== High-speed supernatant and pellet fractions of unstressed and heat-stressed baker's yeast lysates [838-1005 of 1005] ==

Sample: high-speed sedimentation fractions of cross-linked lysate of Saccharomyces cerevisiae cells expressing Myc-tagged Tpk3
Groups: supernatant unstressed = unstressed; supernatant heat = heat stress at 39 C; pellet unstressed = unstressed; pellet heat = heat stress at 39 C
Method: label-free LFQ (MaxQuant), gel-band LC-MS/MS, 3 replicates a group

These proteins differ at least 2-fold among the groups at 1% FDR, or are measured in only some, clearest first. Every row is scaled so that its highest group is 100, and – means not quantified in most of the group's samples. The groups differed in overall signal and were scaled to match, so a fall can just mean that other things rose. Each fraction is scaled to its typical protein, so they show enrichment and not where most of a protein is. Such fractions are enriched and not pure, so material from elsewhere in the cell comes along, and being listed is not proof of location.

ECM16: supernatant unstressed = –, supernatant heat = –, pellet unstressed = 100, pellet heat = 59; SDH1: supernatant unstressed = 76, supernatant heat = 69, pellet unstressed = 43, pellet heat = 100; URA8: supernatant unstressed = 48, supernatant heat = 66, pellet unstressed = –, pellet heat = 100; MSP1: supernatant unstressed = –, supernatant heat = 41, pellet unstressed = –, pellet heat = 100; HEK2: supernatant unstressed = 67, supernatant heat = 57, pellet unstressed = 100, pellet heat = 44; DLD3: supernatant unstressed = 100, supernatant heat = 91, pellet unstressed = –, pellet heat = 41; RFC3: supernatant unstressed = 43, supernatant heat = 42, pellet unstressed = 100, pellet heat = 66; MGM101: supernatant unstressed = 42, supernatant heat = 53, pellet unstressed = 48, pellet heat = 100; YDR061W: supernatant unstressed = 61, supernatant heat = 49, pellet unstressed = –, pellet heat = 100; GSH2: supernatant unstressed = 100, supernatant heat = 92, pellet unstressed = –, pellet heat = 45; NAB3: supernatant unstressed = 63, supernatant heat = 68, pellet unstressed = 100, pellet heat = 43; KTR1: supernatant unstressed = 100, supernatant heat = 94, pellet unstressed = 50, pellet heat = –; OLA1: supernatant unstressed = 70, supernatant heat = 57, pellet unstressed = 47, pellet heat = 100; LSG1: supernatant unstressed = 61, supernatant heat = 46, pellet unstressed = –, pellet heat = 100; YPK1: supernatant unstressed = 47, supernatant heat = 54, pellet unstressed = 76, pellet heat = 100; PDB1: supernatant unstressed = 56, supernatant heat = 48, pellet unstressed = 44, pellet heat = 100; MCM7: supernatant unstressed = 39, supernatant heat = 44, pellet unstressed = 100, pellet heat = –; PBP1: supernatant unstressed = 89, supernatant heat = 79, pellet unstressed = 100, pellet heat = 42; RPO41: supernatant unstressed = 55, supernatant heat = 49, pellet unstressed = 100, pellet heat = 39; TIF6: supernatant unstressed = 52, supernatant heat = 47, pellet unstressed = 100, pellet heat = 72; HEH2: supernatant unstressed = 48, supernatant heat = 39, pellet unstressed = 100, pellet heat = –; NFS1: supernatant unstressed = 58, supernatant heat = 47, pellet unstressed = –, pellet heat = 100; TAF6: supernatant unstressed = 52, supernatant heat = 46, pellet unstressed = 100, pellet heat = 100; OSH3: supernatant unstressed = –, supernatant heat = –, pellet unstressed = 47, pellet heat = 100; IMP3: supernatant unstressed = –, supernatant heat = –, pellet unstressed = 100, pellet heat = 47; YET1: supernatant unstressed = 65, supernatant heat = 100, pellet unstressed = –, pellet heat = 46; CWH43: supernatant unstressed = 47, supernatant heat = 38, pellet unstressed = 100, pellet heat = –; PNP1: supernatant unstressed = 71, supernatant heat = 49, pellet unstressed = –, pellet heat = 100; DIM1: supernatant unstressed = 58, supernatant heat = 50, pellet unstressed = 100, pellet heat = 92; PAN5: supernatant unstressed = 100, supernatant heat = 98, pellet unstressed = –, pellet heat = 41.
SNX4: supernatant unstressed = –, supernatant heat = 44, pellet unstressed = –, pellet heat = 100; HNM1: supernatant unstressed = –, supernatant heat = –, pellet unstressed = 100, pellet heat = 43; ALE1: supernatant unstressed = 47, supernatant heat = 49, pellet unstressed = 100, pellet heat = –; COR1: supernatant unstressed = 74, supernatant heat = 63, pellet unstressed = 45, pellet heat = 100; SXM1: supernatant unstressed = 55, supernatant heat = 42, pellet unstressed = 100, pellet heat = 67; IML2: supernatant unstressed = 44, supernatant heat = 52, pellet unstressed = –, pellet heat = 100; HSP31: supernatant unstressed = 48, supernatant heat = 100, pellet unstressed = –, pellet heat = –; CDC39: supernatant unstressed = 54, supernatant heat = 46, pellet unstressed = 76, pellet heat = 100; YGR054W: supernatant unstressed = 100, supernatant heat = 94, pellet unstressed = 45, pellet heat = 55; TY1B-MR1: supernatant unstressed = 43, supernatant heat = –, pellet unstressed = 100, pellet heat = 82; ERP1: supernatant unstressed = 84, supernatant heat = 100, pellet unstressed = 88, pellet heat = 43; DNM1: supernatant unstressed = 50, supernatant heat = 43, pellet unstressed = 76, pellet heat = 100; ATP1: supernatant unstressed = 100, supernatant heat = 93, pellet unstressed = 62, pellet heat = 48; RPA34: supernatant unstressed = –, supernatant heat = 64, pellet unstressed = 100, pellet heat = 48; MHR1: supernatant unstressed = 59, supernatant heat = 46, pellet unstressed = 50, pellet heat = 100; APL2: supernatant unstressed = 54, supernatant heat = 48, pellet unstressed = 100, pellet heat = 83; KAP104: supernatant unstressed = 56, supernatant heat = 47, pellet unstressed = 100, pellet heat = 49; KRI1: supernatant unstressed = –, supernatant heat = –, pellet unstressed = 100, pellet heat = 42; TOM40: supernatant unstressed = 57, supernatant heat = 44, pellet unstressed = 100, pellet heat = 69; SGD1: supernatant unstressed = –, supernatant heat = –, pellet unstressed = 100, pellet heat = 54; MLP1: supernatant unstressed = 46, supernatant heat = 45, pellet unstressed = 100, pellet heat = 57; NOP8: supernatant unstressed = –, supernatant heat = –, pellet unstressed = 100, pellet heat = 45; CRM1: supernatant unstressed = 80, supernatant heat = 84, pellet unstressed = 100, pellet heat = 50; RHO5: supernatant unstressed = 55, supernatant heat = 47, pellet unstressed = 100, pellet heat = 81; FOL2: supernatant unstressed = 58, supernatant heat = 53, pellet unstressed = –, pellet heat = 100; YPR1: supernatant unstressed = 95, supernatant heat = 100, pellet unstressed = –, pellet heat = 47; LOC1: supernatant unstressed = –, supernatant heat = –, pellet unstressed = 100, pellet heat = 48; SSB2: supernatant unstressed = 62, supernatant heat = 64, pellet unstressed = 100, pellet heat = 48; YGR266W: supernatant unstressed = 50, supernatant heat = 47, pellet unstressed = –, pellet heat = 100; GPI8: supernatant unstressed = 49, supernatant heat = 100, pellet unstressed = –, pellet heat = –.
PXR1: supernatant unstressed = –, supernatant heat = –, pellet unstressed = 100, pellet heat = 58; TAT1: supernatant unstressed = –, supernatant heat = –, pellet unstressed = 100, pellet heat = 56; PRP28: supernatant unstressed = 66, supernatant heat = 100, pellet unstressed = –, pellet heat = –; PRM15: supernatant unstressed = 53, supernatant heat = 55, pellet unstressed = –, pellet heat = 100; RDH54: supernatant unstressed = –, supernatant heat = –, pellet unstressed = 100, pellet heat = 55; CHS1: supernatant unstressed = –, supernatant heat = –, pellet unstressed = 100, pellet heat = 53; DHR2: supernatant unstressed = –, supernatant heat = –, pellet unstressed = 100, pellet heat = 61; SOD2: supernatant unstressed = 45, supernatant heat = 54, pellet unstressed = –, pellet heat = 100; NHP2: supernatant unstressed = –, supernatant heat = –, pellet unstressed = 100, pellet heat = 49; SAS10: supernatant unstressed = –, supernatant heat = –, pellet unstressed = 100, pellet heat = 47; FDC1: supernatant unstressed = 65, supernatant heat = 56, pellet unstressed = –, pellet heat = 100; ISW2: supernatant unstressed = 61, supernatant heat = 100, pellet unstressed = –, pellet heat = –; MPP10: supernatant unstressed = –, supernatant heat = –, pellet unstressed = 100, pellet heat = 48; BUD22: supernatant unstressed = –, supernatant heat = –, pellet unstressed = 100, pellet heat = 56; HSP10: supernatant unstressed = 66, supernatant heat = 100, pellet unstressed = –, pellet heat = –; DBP6: supernatant unstressed = –, supernatant heat = –, pellet unstressed = 100, pellet heat = 62; PRO2: supernatant unstressed = 100, supernatant heat = 81, pellet unstressed = –, pellet heat = –; NET1: supernatant unstressed = –, supernatant heat = –, pellet unstressed = 100, pellet heat = 66; SRP40: supernatant unstressed = –, supernatant heat = –, pellet unstressed = 100, pellet heat = 60; GND2: supernatant unstressed = –, supernatant heat = 67, pellet unstressed = –, pellet heat = 100; ARO10: supernatant unstressed = –, supernatant heat = 62, pellet unstressed = –, pellet heat = 100; YPP1: supernatant unstressed = –, supernatant heat = –, pellet unstressed = 100, pellet heat = 67; HRI1: supernatant unstressed = 100, supernatant heat = 99, pellet unstressed = –, pellet heat = 67; PAA1: supernatant unstressed = 100, supernatant heat = 75, pellet unstressed = –, pellet heat = 62; REX4: supernatant unstressed = –, supernatant heat = –, pellet unstressed = 100, pellet heat = 61; HEM2: supernatant unstressed = 100, supernatant heat = 96, pellet unstressed = –, pellet heat = 69; PRE9: supernatant unstressed = 100, supernatant heat = 100, pellet unstressed = –, pellet heat = 67; YRF1-1/YRF1-5/YRF1-8/…: supernatant unstressed = –, supernatant heat = –, pellet unstressed = 67, pellet heat = 100; RPN10: supernatant unstressed = 82, supernatant heat = 100, pellet unstressed = –, pellet heat = –; SLS1: supernatant unstressed = 53, supernatant heat = 100, pellet unstressed = –, pellet heat = –.
HEM12: supernatant unstressed = 100, supernatant heat = 79, pellet unstressed = –, pellet heat = –; ADE13: supernatant unstressed = 100, supernatant heat = 94, pellet unstressed = –, pellet heat = 73; EMP24: supernatant unstressed = 74, supernatant heat = 100, pellet unstressed = –, pellet heat = –; MCM3: supernatant unstressed = 100, supernatant heat = 76, pellet unstressed = –, pellet heat = –; EPS1: supernatant unstressed = 100, supernatant heat = 75, pellet unstressed = –, pellet heat = –; PRI1: supernatant unstressed = 100, supernatant heat = 73, pellet unstressed = –, pellet heat = –; PDX3: supernatant unstressed = 90, supernatant heat = 100, pellet unstressed = –, pellet heat = –; YKT6: supernatant unstressed = 91, supernatant heat = 100, pellet unstressed = –, pellet heat = –; MET5: supernatant unstressed = 100, supernatant heat = 77, pellet unstressed = –, pellet heat = –; YCF1: supernatant unstressed = 100, supernatant heat = 82, pellet unstressed = –, pellet heat = –; NRD1: supernatant unstressed = 91, supernatant heat = 100, pellet unstressed = –, pellet heat = –; PRE4: supernatant unstressed = 92, supernatant heat = 73, pellet unstressed = –, pellet heat = 100; THR4: supernatant unstressed = 100, supernatant heat = 80, pellet unstressed = –, pellet heat = –; ADK1: supernatant unstressed = 100, supernatant heat = 80, pellet unstressed = –, pellet heat = –; DOT5: supernatant unstressed = 100, supernatant heat = 80, pellet unstressed = –, pellet heat = –; SSD1: supernatant unstressed = 100, supernatant heat = 92, pellet unstressed = –, pellet heat = 80; MIA40: supernatant unstressed = 83, supernatant heat = 100, pellet unstressed = –, pellet heat = –; KRE2: supernatant unstressed = 100, supernatant heat = 83, pellet unstressed = –, pellet heat = –; PST2: supernatant unstressed = 83, supernatant heat = 100, pellet unstressed = –, pellet heat = 79; RPL39: supernatant unstressed = 100, supernatant heat = 77, pellet unstressed = –, pellet heat = –; TRX2/TRX1: supernatant unstressed = 84, supernatant heat = 100, pellet unstressed = –, pellet heat = –; IDH1: supernatant unstressed = 100, supernatant heat = 95, pellet unstressed = –, pellet heat = 79; ERV14: supernatant unstressed = 100, supernatant heat = 79, pellet unstressed = –, pellet heat = –; RPL4B: supernatant unstressed = 81, supernatant heat = 100, pellet unstressed = –, pellet heat = –; RPL37B: supernatant unstressed = 79, supernatant heat = 100, pellet unstressed = –, pellet heat = –; SVF1: supernatant unstressed = 100, supernatant heat = 85, pellet unstressed = –, pellet heat = –; SEC8: supernatant unstressed = 85, supernatant heat = 100, pellet unstressed = –, pellet heat = –; BFR2: supernatant unstressed = –, supernatant heat = –, pellet unstressed = 100, pellet heat = 79; ARO7: supernatant unstressed = 100, supernatant heat = 87, pellet unstressed = –, pellet heat = –; EGD1: supernatant unstressed = 100, supernatant heat = 89, pellet unstressed = –, pellet heat = –.
SOD1: supernatant unstressed = 90, supernatant heat = 100, pellet unstressed = –, pellet heat = –; REG1: supernatant unstressed = 100, supernatant heat = 87, pellet unstressed = –, pellet heat = –; OYE2: supernatant unstressed = 88, supernatant heat = 99, pellet unstressed = –, pellet heat = 100; RPS29A: supernatant unstressed = 97, supernatant heat = 100, pellet unstressed = –, pellet heat = –; TY1A-PL/TY1A-LR2/TY1A-ER1/…: supernatant unstressed = 88, supernatant heat = 100, pellet unstressed = –, pellet heat = –; GUK1: supernatant unstressed = 100, supernatant heat = 90, pellet unstressed = –, pellet heat = –; NCR1: supernatant unstressed = 88, supernatant heat = 100, pellet unstressed = –, pellet heat = –; TRZ1: supernatant unstressed = 100, supernatant heat = 91, pellet unstressed = –, pellet heat = –; HYP2: supernatant unstressed = 99, supernatant heat = 100, pellet unstressed = –, pellet heat = –; SMF3: supernatant unstressed = 100, supernatant heat = 90, pellet unstressed = –, pellet heat = –; CYC1: supernatant unstressed = 100, supernatant heat = 92, pellet unstressed = –, pellet heat = –; RPL21B: supernatant unstressed = 100, supernatant heat = 90, pellet unstressed = –, pellet heat = –; URA5: supernatant unstressed = 100, supernatant heat = 92, pellet unstressed = –, pellet heat = –; URA1: supernatant unstressed = 100, supernatant heat = 92, pellet unstressed = –, pellet heat = –; SEC16: supernatant unstressed = 100, supernatant heat = 94, pellet unstressed = –, pellet heat = –; PRP8: supernatant unstressed = 100, supernatant heat = 93, pellet unstressed = –, pellet heat = –; APE3: supernatant unstressed = 100, supernatant heat = 92, pellet unstressed = –, pellet heat = –; RPL38: supernatant unstressed = 92, supernatant heat = 100, pellet unstressed = –, pellet heat = –; LSC1: supernatant unstressed = 100, supernatant heat = 96, pellet unstressed = –, pellet heat = 95; TRM8: supernatant unstressed = 100, supernatant heat = 94, pellet unstressed = –, pellet heat = –; DAP2: supernatant unstressed = 96, supernatant heat = 100, pellet unstressed = –, pellet heat = –; NOP53: supernatant unstressed = 96, supernatant heat = 100, pellet unstressed = –, pellet heat = –; RPS29B: supernatant unstressed = 96, supernatant heat = 100, pellet unstressed = –, pellet heat = –; RPL37A: supernatant unstressed = 99, supernatant heat = 100, pellet unstressed = –, pellet heat = –; CHO1: supernatant unstressed = 96, supernatant heat = 100, pellet unstressed = –, pellet heat = –; SUI1: supernatant unstressed = 97, supernatant heat = 100, pellet unstressed = –, pellet heat = –; YOR1: supernatant unstressed = –, supernatant heat = –, pellet unstressed = 97, pellet heat = 100; COF1: supernatant unstressed = 98, supernatant heat = 100, pellet unstressed = –, pellet heat = –; SRP14: supernatant unstressed = 97, supernatant heat = 100, pellet unstressed = –, pellet heat = –; EGD2: supernatant unstressed = 98, supernatant heat = 100, pellet unstressed = –, pellet heat = –.
TOR1: supernatant unstressed = 98, supernatant heat = 100, pellet unstressed = –, pellet heat = –; HXT2: supernatant unstressed = –, supernatant heat = –, pellet unstressed = 98, pellet heat = 100; EMP47: supernatant unstressed = 99, supernatant heat = 100, pellet unstressed = –, pellet heat = –; QCR8: supernatant unstressed = 100, supernatant heat = 100, pellet unstressed = –, pellet heat = –; TY2B-DR2/TY2B-OR2: supernatant unstressed = –, supernatant heat = –, pellet unstressed = –, pellet heat = 100; RPP2A: supernatant unstressed = 100, supernatant heat = –, pellet unstressed = –, pellet heat = –; NTH2: supernatant unstressed = –, supernatant heat = –, pellet unstressed = –, pellet heat = 100; CTR1: supernatant unstressed = –, supernatant heat = –, pellet unstressed = –, pellet heat = 100; BTN2: supernatant unstressed = –, supernatant heat = –, pellet unstressed = –, pellet heat = 100; FMP48: supernatant unstressed = –, supernatant heat = –, pellet unstressed = –, pellet heat = 100; YGR127W: supernatant unstressed = –, supernatant heat = –, pellet unstressed = –, pellet heat = 100; ALT2: supernatant unstressed = –, supernatant heat = –, pellet unstressed = –, pellet heat = 100; BEM1: supernatant unstressed = –, supernatant heat = –, pellet unstressed = –, pellet heat = 100; TSR4: supernatant unstressed = –, supernatant heat = –, pellet unstressed = –, pellet heat = 100; APJ1: supernatant unstressed = –, supernatant heat = –, pellet unstressed = –, pellet heat = 100; LST8: supernatant unstressed = –, supernatant heat = –, pellet unstressed = –, pellet heat = 100; UBC4: supernatant unstressed = –, supernatant heat = 100, pellet unstressed = –, pellet heat = –; HEF3: supernatant unstressed = 100, supernatant heat = –, pellet unstressed = –, pellet heat = –.